## Human serum proteins across nanodiamond and Triton X-114 fractions

Human serum was split by Triton X-114 cloud-point separation into a detergent-rich phase, which tends to hold hydrophobic and membrane-associated proteins, and an aqueous phase. Proteins in each phase were then captured on nanodiamond particles in sequence at pH 11, pH 7 and pH 3, giving six fractions that were digested directly on the particles. Unfractionated crude serum was digested in solution for comparison. The aim was to thin out highly abundant serum proteins so that scarcer ones can be detected.

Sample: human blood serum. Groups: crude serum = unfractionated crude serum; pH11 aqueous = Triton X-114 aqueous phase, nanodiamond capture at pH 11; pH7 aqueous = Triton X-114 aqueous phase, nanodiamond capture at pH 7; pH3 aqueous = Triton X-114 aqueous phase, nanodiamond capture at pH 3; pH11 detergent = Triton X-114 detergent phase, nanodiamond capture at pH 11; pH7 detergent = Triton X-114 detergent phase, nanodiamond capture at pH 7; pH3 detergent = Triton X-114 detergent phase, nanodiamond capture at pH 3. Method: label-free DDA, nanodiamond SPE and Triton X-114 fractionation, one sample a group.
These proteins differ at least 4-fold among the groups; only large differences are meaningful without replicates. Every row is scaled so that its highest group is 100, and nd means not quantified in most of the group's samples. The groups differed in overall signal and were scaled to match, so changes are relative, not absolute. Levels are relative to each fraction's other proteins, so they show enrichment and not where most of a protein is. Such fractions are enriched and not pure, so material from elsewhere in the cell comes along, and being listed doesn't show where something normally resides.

symbol,accession,protein,crude serum,pH11 aqueous,pH7 aqueous,pH3 aqueous,pH11 detergent,pH7 detergent,pH3 detergent
ALB,P02768,Albumin,72,22,23,100,2,3,16
C3,P01024,Complement C3,8,15,12,2,100,42,23
FN1,P02751,Fibronectin,1,2,<1,<1,100,10,3
C4A,P0C0L4,Complement C4-A,5,12,4,1,100,24,26
CFH,P08603,Complement factor H,3,<1,<1,nd,100,38,8
ITIH4,Q14624,Inter-alpha-trypsin inhibitor heavy chain H4,2,100,4,1,20,<1,<1
CFB,P00751,Complement factor B,2,100,24,4,7,1,<1
TF,P02787,Serotransferrin,68,7,99,100,<1,6,23
VTN,P04004,Vitronectin,2,100,<1,<1,18,<1,<1
C4BPA,P04003,C4b-binding protein alpha chain,2,nd,<1,nd,100,46,<1
A2M,P01023,Alpha-2-macroglobulin,50,100,42,21,4,2,3
GSN,P06396,Gelsolin,2,100,9,<1,57,3,<1
IGHG1,P0DOX5,Immunoglobulin gamma-1 heavy chain,97,18,54,88,42,81,100
PLG,P00747,Plasminogen,4,26,18,2,100,18,18
APOB,P04114,Apolipoprotein B-100,18,100,21,4,10,1,8
APOA1,P02647,Apolipoprotein A-I,74,48,99,100,2,6,6
IGHM,P01871,Immunoglobulin heavy constant mu,25,3,4,3,100,88,72
ITIH2,P19823,Inter-alpha-trypsin inhibitor heavy chain H2,8,58,26,22,100,37,10
HP,P00738,Haptoglobin,58,65,100,59,8,12,5
F2,P00734,Prothrombin,9,100,10,5,33,4,7
P0DOX7,P0DOX7,Immunoglobulin kappa light chain,100,24,81,65,72,86,74
ITIH1,P19827,Inter-alpha-trypsin inhibitor heavy chain H1,7,53,23,10,100,22,6
APOE,P02649,Apolipoprotein E,2,100,15,3,67,1,<1
KNG1,P01042,Kininogen-1,7,100,44,6,17,4,<1
C6,P13671,Complement component C6,<1,44,4,1,100,4,3
TTR,P02766,Transthyretin,50,8,45,100,3,9,9
C8B,P07358,Complement component C8 beta chain,<1,100,<1,nd,78,<1,<1
IGHG2,P01859,Immunoglobulin heavy constant gamma 2,100,6,63,87,9,39,38
SERPINA1,P01009,Alpha-1-antitrypsin,83,70,100,71,3,10,15
CFHR1,Q03591,Complement factor H-related protein 1,<1,<1,<1,nd,100,11,nd
HBB,P68871,Hemoglobin subunit beta,4,2,100,15,nd,<1,<1
C1QC,P02747,Complement C1q subcomponent subunit C,3,nd,nd,nd,100,34,3
THBS1,P07996,Thrombospondin-1,nd,<1,<1,nd,100,3,2
C7,P10643,Complement component C7,1,100,3,<1,98,1,<1
HRG,P04196,Histidine-rich glycoprotein,7,39,100,5,6,4,3
HPX,P02790,Hemopexin,100,70,84,49,6,5,5
PF4,P02776,Platelet factor 4,1,13,<1,nd,100,3,nd
APOA4,P06727,Apolipoprotein A-IV,15,100,22,55,nd,<1,nd
C5,P01031,Complement C5,2,nd,nd,nd,100,74,42
HABP2,Q14520,Factor VII-activating protease,<1,100,<1,2,18,<1,nd
SAA4,P35542,Serum amyloid A-4 protein,nd,1,nd,nd,100,25,58
CLU,P10909,Clusterin,10,100,45,62,17,6,15
C8G,P07360,Complement component C8 gamma chain,1,100,3,<1,81,2,2
C8A,P07357,Complement component C8 alpha chain,<1,100,2,<1,79,3,2
APCS,P02743,Serum amyloid P-component,8,<1,2,nd,24,100,48
AHSG,P02765,Alpha-2-HS-glycoprotein,42,26,100,29,3,7,nd
C1S,P09871,Complement C1s subcomponent,1,nd,nd,nd,52,23,100
HBA1,P69905,Hemoglobin subunit alpha,12,8,100,55,nd,<1,<1
APOA2,P02652,Apolipoprotein A-II,100,32,22,50,15,13,13
C1QB,P02746,Complement C1q subcomponent subunit B,3,nd,nd,nd,100,43,6
GC,P02774,Vitamin D-binding protein,100,25,25,91,<1,2,11
C1QA,P02745,Complement C1q subcomponent subunit A,<1,<1,nd,nd,100,20,9
SERPIND1,P05546,Heparin cofactor 2,6,100,28,9,5,<1,nd
C2,P06681,Complement C2,<1,100,6,nd,5,<1,nd
AMBP,P02760,Protein AMBP,17,81,38,31,100,55,11
PPBP,P02775,Platelet basic protein,8,100,68,<1,78,18,nd
CPN1,P15169,Carboxypeptidase N catalytic chain,<1,100,4,nd,9,nd,nd
CD5L,O43866,CD5 antigen-like,25,2,4,<1,83,100,45
C1R,P00736,Complement C1r subcomponent,5,nd,nd,nd,100,92,89
APOH,P02749,Beta-2-glycoprotein 1,48,16,100,11,2,40,4
APOM,O95445,Apolipoprotein M,1,nd,nd,nd,5,7,100
ORM1,P02763,Alpha-1-acid glycoprotein 1,100,27,2,11,nd,nd,nd
F12,P00748,Coagulation factor XII,4,87,100,nd,20,5,nd
IGKC,P01834,Immunoglobulin kappa constant,100,9,35,25,15,59,55
IGHG4,P01861,Immunoglobulin heavy constant gamma 4,97,14,46,100,1,9,17
SERPINC1,P01008,Antithrombin-III,43,100,26,49,16,3,8
APOL1,O14791,Apolipoprotein L1,2,13,3,<1,100,20,41
MST1,P26927,Hepatocyte growth factor-like protein,nd,100,<1,nd,62,nd,nd
AZGP1,P25311,Zinc-alpha-2-glycoprotein,17,3,4,100,<1,<1,6
C4B,P0C0L5,Complement C4-B,8,8,3,2,100,29,49
C9,P02748,Complement component C9,8,97,14,40,100,27,50
SERPING1,P05155,Plasma protease C1 inhibitor,38,7,33,29,6,31,100
APOC3,P02656,Apolipoprotein C-III,33,3,100,11,69,75,39
FGA,P02671,Fibrinogen alpha chain,nd,100,91,nd,56,8,nd
SERPINA3,P01011,Alpha-1-antichymotrypsin,100,35,21,30,4,9,37
SERPINF1,P36955,Pigment epithelium-derived factor,3,22,67,2,100,83,12
IGKV2-30,P06310,Immunoglobulin kappa variable 2-30,48,7,40,85,13,51,100
A1BG,P04217,Alpha-1B-glycoprotein,100,13,82,56,nd,3,1
CFD,P00746,Complement factor D,nd,100,4,nd,36,<1,nd
JCHAIN,P01591,Immunoglobulin J chain,37,7,2,6,87,98,100
F10,P00742,Coagulation factor X,1,100,2,12,5,nd,<1
SERPINA5,P05154,Plasma serine protease inhibitor,nd,100,12,nd,<1,nd,nd
KLKB1,P03952,Plasma kallikrein,7,11,100,5,<1,2,1
IGKV3-20,P01619,Immunoglobulin kappa variable 3-20,94,17,60,61,48,42,100
PROS1,P07225,Vitamin K-dependent protein S,8,nd,3,nd,90,100,77
F5,P12259,Coagulation factor V,nd,83,3,nd,100,4,4
HPR,P00739,Haptoglobin-related protein,15,7,28,2,38,100,59
APOC1,P02654,Apolipoprotein C-I,16,6,31,nd,25,100,50
ECM1,Q16610,Extracellular matrix protein 1,nd,5,15,6,100,19,nd
PON1,P27169,Serum paraoxonase/arylesterase 1,43,1,14,18,3,83,100
P0DOX2,P0DOX2,Immunoglobulin alpha-2 heavy chain,100,9,46,97,37,85,85
FGB,P02675,Fibrinogen beta chain,nd,15,<1,nd,100,2,nd
ORM2,P19652,Alpha-1-acid glycoprotein 2,100,6,<1,7,nd,<1,<1
CLEC3B,P05452,Tetranectin,3,2,100,26,18,26,nd
VWF,P04275,von Willebrand factor,nd,nd,nd,nd,100,2,3
CFP,P27918,Properdin,nd,nd,nd,nd,100,3,nd
CFI,P05156,Complement factor I,23,100,42,5,19,10,2
CPB2,Q96IY4,Carboxypeptidase B2,nd,100,23,nd,37,4,nd
IGHV3-74,A0A0B4J1X5,Immunoglobulin heavy variable 3-74,nd,nd,25,32,7,100,47
SERPINF2,P08697,Alpha-2-antiplasmin,14,100,26,65,18,2,3
IGKV3-11/IGKV3D-11,P04433,Immunoglobulin kappa variable 3-11,71,nd,30,60,19,100,75
IGKV4-1,P06312,Immunoglobulin kappa variable 4-1,100,3,22,12,3,50,38
S100A9,P06702,Protein S100-A9,nd,35,21,29,100,8,23
ITIH3,Q06033,Inter-alpha-trypsin inhibitor heavy chain H3,<1,2,nd,18,100,28,73
PGLYRP2,Q96PD5,N-acetylmuramoyl-L-alanine amidase,33,12,100,57,2,10,12
F11,P03951,Coagulation factor XI,<1,7,22,nd,100,11,3
ACTG1/ACTB,P63261,"Actin, cytoplasmic 2",nd,100,1,nd,32,1,2
LGALS7,P47929,Galectin-7,nd,100,nd,nd,2,nd,nd
FCN3,O75636,Ficolin-3,10,9,1,nd,99,20,100
SELENOP,P49908,Selenoprotein P,1,100,91,nd,3,4,nd
AGT,P01019,Angiotensinogen,100,20,44,41,nd,2,12
HSPG2,P98160,Basement membrane-specific heparan sulfate proteoglycan core protein,nd,3,<1,100,5,nd,nd
LGALS3BP,Q08380,Galectin-3-binding protein,2,nd,nd,nd,2,14,100
FGG,P02679,Fibrinogen gamma chain,nd,9,2,nd,100,4,nd
FABP5,Q01469,Fatty acid-binding protein 5,nd,100,nd,nd,2,nd,1
RBP4,P02753,Retinol-binding protein 4,100,8,45,28,4,90,20
LUM,P51884,Lumican,13,14,4,100,nd,nd,<1
PRG4,Q92954,Proteoglycan 4,nd,52,2,nd,100,<1,nd
IGHV3-23,P01764,Immunoglobulin heavy variable 3-23,29,16,37,39,32,88,100
AFM,P43652,Afamin,100,<1,17,56,nd,nd,2
S100A8,P05109,Protein S100-A8,nd,51,22,41,100,12,11

The classic abundant carriers (albumin, transferrin, apolipoprotein A-I and transthyretin) reach their highest levels in the aqueous phase captured at pH 3 or pH 7. Many complement components, including C3, C4-A, factor H, C4b-binding protein, properdin and factor H-related protein 1, peak in the detergent phase captured at pH 11. Inter-alpha-trypsin inhibitor H4, factor B, vitronectin, apolipoprotein E, prothrombin and kininogen-1 instead concentrate in the aqueous pH 11 fraction, whereas immunoglobulin chains are spread across all fractions.